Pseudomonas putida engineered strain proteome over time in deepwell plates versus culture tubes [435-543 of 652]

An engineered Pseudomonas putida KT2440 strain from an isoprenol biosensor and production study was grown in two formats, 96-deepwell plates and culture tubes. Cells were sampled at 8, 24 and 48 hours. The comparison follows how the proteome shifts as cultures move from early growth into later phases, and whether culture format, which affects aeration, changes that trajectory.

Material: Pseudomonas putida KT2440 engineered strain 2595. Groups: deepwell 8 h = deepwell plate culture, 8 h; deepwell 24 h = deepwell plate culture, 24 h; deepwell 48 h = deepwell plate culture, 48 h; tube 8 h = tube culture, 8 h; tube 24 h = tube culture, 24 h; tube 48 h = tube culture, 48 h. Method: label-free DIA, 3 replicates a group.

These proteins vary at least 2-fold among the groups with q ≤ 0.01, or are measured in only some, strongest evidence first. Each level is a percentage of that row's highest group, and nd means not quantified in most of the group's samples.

  PP_3095 – Chaperone-associated ATPase, putative — deepwell 8 h = 49, deepwell 24 h = 88, deepwell 48 h = 91, tube 8 h = 62, tube 24 h = 98, tube 48 h = 100
  PP_4515 – Transcriptional regulator, MarR family — deepwell 8 h = 63, deepwell 24 h = 73, deepwell 48 h = 100, tube 8 h = 47, tube 24 h = 48, tube 48 h = 55
  PP_2200 – Damage-inducible protein DinB — deepwell 8 h = 15, deepwell 24 h = 39, deepwell 48 h = 100, tube 8 h = 20, tube 24 h = 39, tube 48 h = 28
  betA – Oxygen-dependent choline dehydrogenase — deepwell 8 h = 36, deepwell 24 h = 68, deepwell 48 h = 100, tube 8 h = 38, tube 24 h = 43, tube 48 h = 57
  PP_5332 – Putative glucose-6-phosphate 1-epimerase — deepwell 8 h = 24, deepwell 24 h = 60, deepwell 48 h = 32, tube 8 h = 44, tube 24 h = 77, tube 48 h = 100
  ibpA – Heat-shock protein IbpA — deepwell 8 h = 74, deepwell 24 h = 18, deepwell 48 h = 20, tube 8 h = 79, tube 24 h = 100, tube 48 h = 52
  PP_0893 – ThiJ/PfpI family protein — deepwell 8 h = 80, deepwell 24 h = 100, deepwell 48 h = 45, tube 8 h = 53, tube 24 h = 61, tube 48 h = 64
  PP_3636 – Sulfonate ABC transporter, periplasmic sulfonate-binding protein, putative — deepwell 8 h = 99, deepwell 24 h = 31, deepwell 48 h = 18, tube 8 h = 86, tube 24 h = 100, tube 48 h = 24
  PP_3174 – Oxidoreductase, putative — deepwell 8 h = 100, deepwell 24 h = 23, deepwell 48 h = 47, tube 8 h = 35, tube 24 h = nd, tube 48 h = nd
  PP_1752 – Polyphosphate kinase-2-related domain-containing protein — deepwell 8 h = 47, deepwell 24 h = 70, deepwell 48 h = 100, tube 8 h = 51, tube 24 h = 53, tube 48 h = 78
  PP_0202 – CBS domain protein — deepwell 8 h = 43, deepwell 24 h = 71, deepwell 48 h = 94, tube 8 h = 56, tube 24 h = 79, tube 48 h = 100
  PP_0196 – ABC transporter, ATP-binding protein, putative — deepwell 8 h = 100, deepwell 24 h = 20, deepwell 48 h = 63, tube 8 h = 79, tube 24 h = 36, tube 48 h = 25
  PP_1635 – DNA-binding response regulator — deepwell 8 h = 38, deepwell 24 h = 75, deepwell 48 h = 100, tube 8 h = 50, tube 24 h = 85, tube 48 h = 75
  ttgA – Probable efflux pump periplasmic linker TtgA — deepwell 8 h = 77, deepwell 24 h = 86, deepwell 48 h = 100, tube 8 h = 60, tube 24 h = 42, tube 48 h = 65
  PP_0998 – DUF5064 domain-containing protein — deepwell 8 h = 82, deepwell 24 h = 100, deepwell 48 h = 82, tube 8 h = 48, tube 24 h = 61, tube 48 h = 63
  PP_0168 – Surface adhesion protein, putative — deepwell 8 h = 91, deepwell 24 h = 71, deepwell 48 h = 72, tube 8 h = 100, tube 24 h = 60, tube 48 h = 44
  gltB – Glutamate synthase, large subunit — deepwell 8 h = 100, deepwell 24 h = 69, deepwell 48 h = 81, tube 8 h = 81, tube 24 h = 58, tube 48 h = 49
  folK-2 – 2-amino-4-hydroxy-6-hydroxymethyldihydropteridine pyrophosphokinase — deepwell 8 h = 100, deepwell 24 h = nd, deepwell 48 h = nd, tube 8 h = 87, tube 24 h = 23, tube 48 h = nd
  PP_0887 – Histidine kinase — deepwell 8 h = 24, deepwell 24 h = nd, deepwell 48 h = 100, tube 8 h = 21, tube 24 h = 38, tube 48 h = 27
  pyrE – Orotate phosphoribosyltransferase — deepwell 8 h = 94, deepwell 24 h = 83, deepwell 48 h = 43, tube 8 h = 100, tube 24 h = 91, tube 48 h = 63
  PP_0586 – Heavy metal translocating P-type ATPase — deepwell 8 h = 82, deepwell 24 h = 52, deepwell 48 h = 46, tube 8 h = 100, tube 24 h = 69, tube 48 h = 44
  PP_1633 – Quorum-sensing-regulated virulence factor — deepwell 8 h = 48, deepwell 24 h = 67, deepwell 48 h = 23, tube 8 h = 93, tube 24 h = 100, tube 48 h = 59
  nuoN – NADH-quinone oxidoreductase subunit N — deepwell 8 h = 17, deepwell 24 h = nd, deepwell 48 h = 100, tube 8 h = nd, tube 24 h = nd, tube 48 h = nd
  PP_0425 – OsmC family protein — deepwell 8 h = 93, deepwell 24 h = 100, deepwell 48 h = 22, tube 8 h = 91, tube 24 h = 86, tube 48 h = 91
  prc – Tail-specific protease prc — deepwell 8 h = 100, deepwell 24 h = 68, deepwell 48 h = 65, tube 8 h = 99, tube 24 h = 50, tube 48 h = 47
  nadC – Nicotinate-nucleotide pyrophosphorylase — deepwell 8 h = 100, deepwell 24 h = 69, deepwell 48 h = 48, tube 8 h = 43, tube 24 h = 40, tube 48 h = 37
  phnA – PhnA protein — deepwell 8 h = 47, deepwell 24 h = 80, deepwell 48 h = 100, tube 8 h = 46, tube 24 h = 33, tube 48 h = 30
  fadA – 3-ketoacyl-CoA thiolase — deepwell 8 h = 24, deepwell 24 h = 53, deepwell 48 h = 76, tube 8 h = 35, tube 24 h = 37, tube 48 h = 100
  glxR – 2-hydroxy-3-oxopropionate reductase — deepwell 8 h = 30, deepwell 24 h = 87, deepwell 48 h = 100, tube 8 h = 34, tube 24 h = 37, tube 48 h = 79
  PP_2356 – Phytochrome family protein, putative — deepwell 8 h = 48, deepwell 24 h = 93, deepwell 48 h = 100, tube 8 h = 46, tube 24 h = 75, tube 48 h = 93
  PP_1056 – Iron-chelator utilization protein, putative — deepwell 8 h = 62, deepwell 24 h = 92, deepwell 48 h = 100, tube 8 h = 53, tube 24 h = 38, tube 48 h = 33
  PP_1631 – AMP nucleosidase — deepwell 8 h = 90, deepwell 24 h = 26, deepwell 48 h = 44, tube 8 h = 45, tube 24 h = 100, tube 48 h = 62
  PP_0803 – Protein secretion ABC efflux system, membrane fusion protein — deepwell 8 h = 92, deepwell 24 h = 100, deepwell 48 h = 87, tube 8 h = 91, tube 24 h = 85, tube 48 h = 35
  PP_4053 – Glycosyl hydrolase, putative — deepwell 8 h = 54, deepwell 24 h = 81, deepwell 48 h = 100, tube 8 h = 43, tube 24 h = 33, tube 48 h = 36
  mqo1 – Probable malate:quinone oxidoreductase 1 — deepwell 8 h = 88, deepwell 24 h = 50, deepwell 48 h = 60, tube 8 h = 100, tube 24 h = 87, tube 48 h = 65
  PP_1852 – Oxidoreductase, short-chain dehydrogenase/reductase family — deepwell 8 h = 50, deepwell 24 h = 81, deepwell 48 h = 85, tube 8 h = 36, tube 24 h = 68, tube 48 h = 100
  PP_2132 – Universal stress protein — deepwell 8 h = 77, deepwell 24 h = 100, deepwell 48 h = 56, tube 8 h = 47, tube 24 h = 80, tube 48 h = 89
  nadA – Quinolinate synthase A — deepwell 8 h = 32, deepwell 24 h = 20, deepwell 48 h = 20, tube 8 h = 100, tube 24 h = 83, tube 48 h = 19
  PP_0294 – Glycine betaine/L-proline ABC transporter, ATP-binding subunit — deepwell 8 h = 100, deepwell 24 h = 53, deepwell 48 h = 55, tube 8 h = 84, tube 24 h = 31, tube 48 h = nd
  chrR – Quinone reductase — deepwell 8 h = 73, deepwell 24 h = 97, deepwell 48 h = 100, tube 8 h = 50, tube 24 h = 67, tube 48 h = 83
  PP_3504 – DUF1652 domain-containing protein — deepwell 8 h = 33, deepwell 24 h = 42, deepwell 48 h = 40, tube 8 h = 43, tube 24 h = 55, tube 48 h = 100
  fruK – Phosphofructokinase — deepwell 8 h = 43, deepwell 24 h = 87, deepwell 48 h = 71, tube 8 h = 100, tube 24 h = 28, tube 48 h = 34
  PP_1392 – NAD-binding protein, putative — deepwell 8 h = 38, deepwell 24 h = 71, deepwell 48 h = 79, tube 8 h = 30, tube 24 h = 47, tube 48 h = 100
  PP_1412 – Enoyl-CoA hydratase/isomerase family protein — deepwell 8 h = 49, deepwell 24 h = 100, deepwell 48 h = 74, tube 8 h = 43, tube 24 h = 67, tube 48 h = 79
  PP_2432 – Oxygen-insensitive NAD(P)H nitroreductase — deepwell 8 h = 100, deepwell 24 h = nd, deepwell 48 h = nd, tube 8 h = 95, tube 24 h = 37, tube 48 h = nd
  PP_3904 – Uncharacterized protein — deepwell 8 h = 100, deepwell 24 h = 84, deepwell 48 h = 63, tube 8 h = 95, tube 24 h = 66, tube 48 h = 48
  ydiJ – D-2-hydroxyglutarate dehydrogenase — deepwell 8 h = 93, deepwell 24 h = 40, deepwell 48 h = 38, tube 8 h = 100, tube 24 h = 59, tube 48 h = 39
  PP_4030 – Enoyl-CoA hydratase/isomerase family protein — deepwell 8 h = 75, deepwell 24 h = 56, deepwell 48 h = 55, tube 8 h = 26, tube 24 h = 40, tube 48 h = 100
  PP_3107 – DUF1795 domain-containing protein — deepwell 8 h = 42, deepwell 24 h = 65, deepwell 48 h = 100, tube 8 h = 49, tube 24 h = 56, tube 48 h = 61
  PP_0711 – Hydrolase, isochorismatase family — deepwell 8 h = 38, deepwell 24 h = 84, deepwell 48 h = 48, tube 8 h = 37, tube 24 h = 73, tube 48 h = 100
  PP_1659 – Cytochrome C — deepwell 8 h = 37, deepwell 24 h = 77, deepwell 48 h = 21, tube 8 h = 39, tube 24 h = 100, tube 48 h = 43
  PP_4315 – Phenazine biosynthesis protein, PhzF family — deepwell 8 h = 100, deepwell 24 h = 89, deepwell 48 h = 46, tube 8 h = 64, tube 24 h = 70, tube 48 h = 34
  mgtE – Magnesium transporter MgtE — deepwell 8 h = 100, deepwell 24 h = 53, deepwell 48 h = 86, tube 8 h = 60, tube 24 h = 25, tube 48 h = 48
  aceK – Isocitrate dehydrogenase kinase/phosphatase — deepwell 8 h = 26, deepwell 24 h = 66, deepwell 48 h = 100, tube 8 h = nd, tube 24 h = nd, tube 48 h = 42
  PP_4521 – Aerotaxis receptor, putative — deepwell 8 h = 42, deepwell 24 h = 100, deepwell 48 h = 88, tube 8 h = 29, tube 24 h = 74, tube 48 h = 67
  yacG – DNA gyrase inhibitor YacG — deepwell 8 h = 100, deepwell 24 h = nd, deepwell 48 h = 29, tube 8 h = 100, tube 24 h = 63, tube 48 h = nd
  PP_5252 – Amidohydrolase 3 domain-containing protein — deepwell 8 h = 45, deepwell 24 h = 83, deepwell 48 h = 100, tube 8 h = 40, tube 24 h = 74, tube 48 h = 86
  estC – Carboxylesterase — deepwell 8 h = 38, deepwell 24 h = 22, deepwell 48 h = 100, tube 8 h = 39, tube 24 h = 39, tube 48 h = 22
  PP_3758 – Response regulator/sensor histidine kinase — deepwell 8 h = 42, deepwell 24 h = 33, deepwell 48 h = 78, tube 8 h = 94, tube 24 h = 100, tube 48 h = 74
  benA – Benzoate dioxygenase, alpha subunit — deepwell 8 h = nd, deepwell 24 h = nd, deepwell 48 h = 22, tube 8 h = 100, tube 24 h = 43, tube 48 h = 25
  PP_4761 – Hydrolase, haloacid dehalogenase-like family — deepwell 8 h = 100, deepwell 24 h = 51, deepwell 48 h = nd, tube 8 h = 37, tube 24 h = 27, tube 48 h = nd
  PP_4259 – Iron-sulfur cluster-binding protein — deepwell 8 h = 49, deepwell 24 h = 88, deepwell 48 h = 96, tube 8 h = 64, tube 24 h = 92, tube 48 h = 100
  rlmH – Ribosomal RNA large subunit methyltransferase H — deepwell 8 h = 100, deepwell 24 h = 59, deepwell 48 h = 27, tube 8 h = 73, tube 24 h = 58, tube 48 h = 26
  pal – Peptidoglycan-associated lipoprotein — deepwell 8 h = 100, deepwell 24 h = 86, deepwell 48 h = 94, tube 8 h = 85, tube 24 h = 73, tube 48 h = 46
  gloA – Lactoylglutathione lyase — deepwell 8 h = 50, deepwell 24 h = 61, deepwell 48 h = 100, tube 8 h = 37, tube 24 h = 36, tube 48 h = 89
  PP_1152 – Membrane fusion protein, putative — deepwell 8 h = 67, deepwell 24 h = 82, deepwell 48 h = 100, tube 8 h = 59, tube 24 h = 50, tube 48 h = 29
  PP_5008 – Polyhydroxyalkanoate granule-associated protein GA1 — deepwell 8 h = 61, deepwell 24 h = 90, deepwell 48 h = 100, tube 8 h = 45, tube 24 h = 60, tube 48 h = 79
  mexT – Transcriptional regulator MexT — deepwell 8 h = 62, deepwell 24 h = 100, deepwell 48 h = 82, tube 8 h = 26, tube 24 h = 80, tube 48 h = 75
  fklB-1 – Peptidyl-prolyl cis-trans isomerase — deepwell 8 h = 81, deepwell 24 h = 77, deepwell 48 h = 100, tube 8 h = 47, tube 24 h = 44, tube 48 h = 40
  gor – Glutathione reductase — deepwell 8 h = 97, deepwell 24 h = 100, deepwell 48 h = 39, tube 8 h = 75, tube 24 h = 80, tube 48 h = 84
  PP_1863 – Transcriptional regulator, LysR family — deepwell 8 h = 39, deepwell 24 h = 81, deepwell 48 h = 99, tube 8 h = 21, tube 24 h = 100, tube 48 h = 76
  murG – UDP-N-acetylglucosamine--N-acetylmuramyl-(pentapeptide) pyrophosphoryl-undecaprenol N-acetylglucosamine transferase — deepwell 8 h = 40, deepwell 24 h = 67, deepwell 48 h = 42, tube 8 h = 39, tube 24 h = 72, tube 48 h = 100
  PP_2335 – Citrate synthase — deepwell 8 h = 45, deepwell 24 h = 76, deepwell 48 h = 81, tube 8 h = 49, tube 24 h = 100, tube 48 h = 95
  fadB – Fatty acid oxidation complex subunit alpha — deepwell 8 h = 37, deepwell 24 h = 47, deepwell 48 h = 54, tube 8 h = 46, tube 24 h = 60, tube 48 h = 100
  PP_3128 – Exopolysaccharide biosynthesis/transport protein, putative — deepwell 8 h = 81, deepwell 24 h = 57, deepwell 48 h = 60, tube 8 h = 75, tube 24 h = 100, tube 48 h = 45
  pstS – Phosphate ABC transporter, periplasmic phosphate-binding protein — deepwell 8 h = 32, deepwell 24 h = 38, deepwell 48 h = nd, tube 8 h = 23, tube 24 h = 33, tube 48 h = 100
  PP_2573 – Glyoxalase family protein — deepwell 8 h = 32, deepwell 24 h = 29, deepwell 48 h = 57, tube 8 h = 26, tube 24 h = 100, tube 48 h = 100
  PP_0550 – NAD(P)-binding domain-containing protein — deepwell 8 h = 55, deepwell 24 h = 100, deepwell 48 h = 91, tube 8 h = 46, tube 24 h = 67, tube 48 h = 57
  PP_0909 – Imelysin-like domain-containing protein — deepwell 8 h = 83, deepwell 24 h = 82, deepwell 48 h = 42, tube 8 h = 88, tube 24 h = 100, tube 48 h = 85
  PP_1068 – Amino acid ABC transporter, ATP-binding protein — deepwell 8 h = 100, deepwell 24 h = 45, deepwell 48 h = 28, tube 8 h = 69, tube 24 h = 62, tube 48 h = 94
  chev-2 – Chemotaxis protein CheV — deepwell 8 h = 83, deepwell 24 h = 32, deepwell 48 h = 51, tube 8 h = 100, tube 24 h = 79, tube 48 h = 40
  PP_0227 – Cysteine ABC transporter, periplasmic cysteine-binding protein, putative — deepwell 8 h = 93, deepwell 24 h = 91, deepwell 48 h = 30, tube 8 h = 86, tube 24 h = 100, tube 48 h = 52
  potF-1 – Putrescine ABC transporter, periplasmic putrescine-binding protein — deepwell 8 h = 72, deepwell 24 h = 81, deepwell 48 h = 42, tube 8 h = 100, tube 24 h = 75, tube 48 h = 25
  PP_3414 – Methyl-accepting chemotaxis transducer/sensory box protein — deepwell 8 h = 39, deepwell 24 h = 88, deepwell 48 h = 100, tube 8 h = 28, tube 24 h = 32, tube 48 h = 33
  PP_2161 – Chromosome partitioning protein ParA — deepwell 8 h = 61, deepwell 24 h = 53, deepwell 48 h = 40, tube 8 h = 71, tube 24 h = 100, tube 48 h = 53
  PP_4223 – Diaminobutyrate-2-oxoglutarate transaminase — deepwell 8 h = nd, deepwell 24 h = nd, deepwell 48 h = nd, tube 8 h = nd, tube 24 h = 100, tube 48 h = 51
  aspA – Aspartate ammonia-lyase — deepwell 8 h = 46, deepwell 24 h = 65, deepwell 48 h = 64, tube 8 h = 74, tube 24 h = 100, tube 48 h = 86
  infA – Translation initiation factor IF-1 — deepwell 8 h = 100, deepwell 24 h = 75, deepwell 48 h = 58, tube 8 h = 68, tube 24 h = 57, tube 48 h = 49
  wbpM – Polysaccharide biosynthesis protein — deepwell 8 h = 52, deepwell 24 h = 66, deepwell 48 h = 100, tube 8 h = 27, tube 24 h = 27, tube 48 h = 61
  rpe – Ribulose-phosphate 3-epimerase — deepwell 8 h = 100, deepwell 24 h = 81, deepwell 48 h = 39, tube 8 h = 86, tube 24 h = 84, tube 48 h = 49
  PP_2307 – CHAD domain-containing protein — deepwell 8 h = 36, deepwell 24 h = 70, deepwell 48 h = 75, tube 8 h = 45, tube 24 h = 58, tube 48 h = 100
  PP_3219 – Alkansulfonate monooxygenase, putative — deepwell 8 h = 100, deepwell 24 h = 33, deepwell 48 h = 37, tube 8 h = 68, tube 24 h = 55, tube 48 h = nd
  PP_2021 – L-alpha-hydroxyglutaric acid gamma-lactonase — deepwell 8 h = 31, deepwell 24 h = 86, deepwell 48 h = 100, tube 8 h = 35, tube 24 h = 83, tube 48 h = 79
  hsdM – Type I restriction-modification system, M subunit — deepwell 8 h = 100, deepwell 24 h = 46, deepwell 48 h = 55, tube 8 h = 83, tube 24 h = 49, tube 48 h = 41
  PP_3779 – Transcriptional regulator, LysR family — deepwell 8 h = 100, deepwell 24 h = nd, deepwell 48 h = nd, tube 8 h = 32, tube 24 h = nd, tube 48 h = nd
  PP_0570 – Extracellular protein, putative — deepwell 8 h = 59, deepwell 24 h = 90, deepwell 48 h = 100, tube 8 h = 66, tube 24 h = 50, tube 48 h = 50
  lipB – Octanoyltransferase — deepwell 8 h = 29, deepwell 24 h = 81, deepwell 48 h = 100, tube 8 h = 45, tube 24 h = 39, tube 48 h = 61
  potG – Polyamine-transporting ATPase — deepwell 8 h = 100, deepwell 24 h = 53, deepwell 48 h = 47, tube 8 h = 72, tube 24 h = 50, tube 48 h = 40
  lolA – Outer-membrane lipoprotein carrier protein — deepwell 8 h = 100, deepwell 24 h = 83, deepwell 48 h = 34, tube 8 h = 94, tube 24 h = 83, tube 48 h = 28
  PP_0658 – Homocysteine S-methyltransferase family protein — deepwell 8 h = 87, deepwell 24 h = 53, deepwell 48 h = 53, tube 8 h = 100, tube 24 h = 71, tube 48 h = 38
  PP_0747 – Hypoxanthine phosphoribosyltransferase, putative — deepwell 8 h = 100, deepwell 24 h = 77, deepwell 48 h = nd, tube 8 h = 45, tube 24 h = 47, tube 48 h = 35
  PP_3787 – Beta-ketoacyl-[acyl-carrier-protein] synthase III N-terminal domain-containing protein — deepwell 8 h = 83, deepwell 24 h = 62, deepwell 48 h = 72, tube 8 h = 100, tube 24 h = 64, tube 48 h = 43
  PP_3091 – ImcF-like family protein — deepwell 8 h = 42, deepwell 24 h = 75, deepwell 48 h = 74, tube 8 h = 58, tube 24 h = 100, tube 48 h = 82
  PP_3491 – Enoly-coenzyme A hydratase/isomerase family protein — deepwell 8 h = 47, deepwell 24 h = 56, deepwell 48 h = 42, tube 8 h = 72, tube 24 h = 100, tube 48 h = 73
  PP_4035 – Transporter, NCS1 nucleoside transporter family — deepwell 8 h = 66, deepwell 24 h = 51, deepwell 48 h = 26, tube 8 h = 57, tube 24 h = 77, tube 48 h = 100
  rimM – Ribosome maturation factor RimM — deepwell 8 h = 69, deepwell 24 h = 57, deepwell 48 h = 40, tube 8 h = 93, tube 24 h = 100, tube 48 h = 80
  dsbC – Thiol:disulfide interchange protein DsbC — deepwell 8 h = 100, deepwell 24 h = 47, deepwell 48 h = 33, tube 8 h = 30, tube 24 h = 43, tube 48 h = nd
  ccoP-2 – Cbb3-type cytochrome c oxidase subunit — deepwell 8 h = 48, deepwell 24 h = 92, deepwell 48 h = 100, tube 8 h = 50, tube 24 h = 96, tube 48 h = 89
  PP_1983 – Sensory box protein — deepwell 8 h = 60, deepwell 24 h = 100, deepwell 48 h = 71, tube 8 h = 31, tube 24 h = 57, tube 48 h = 62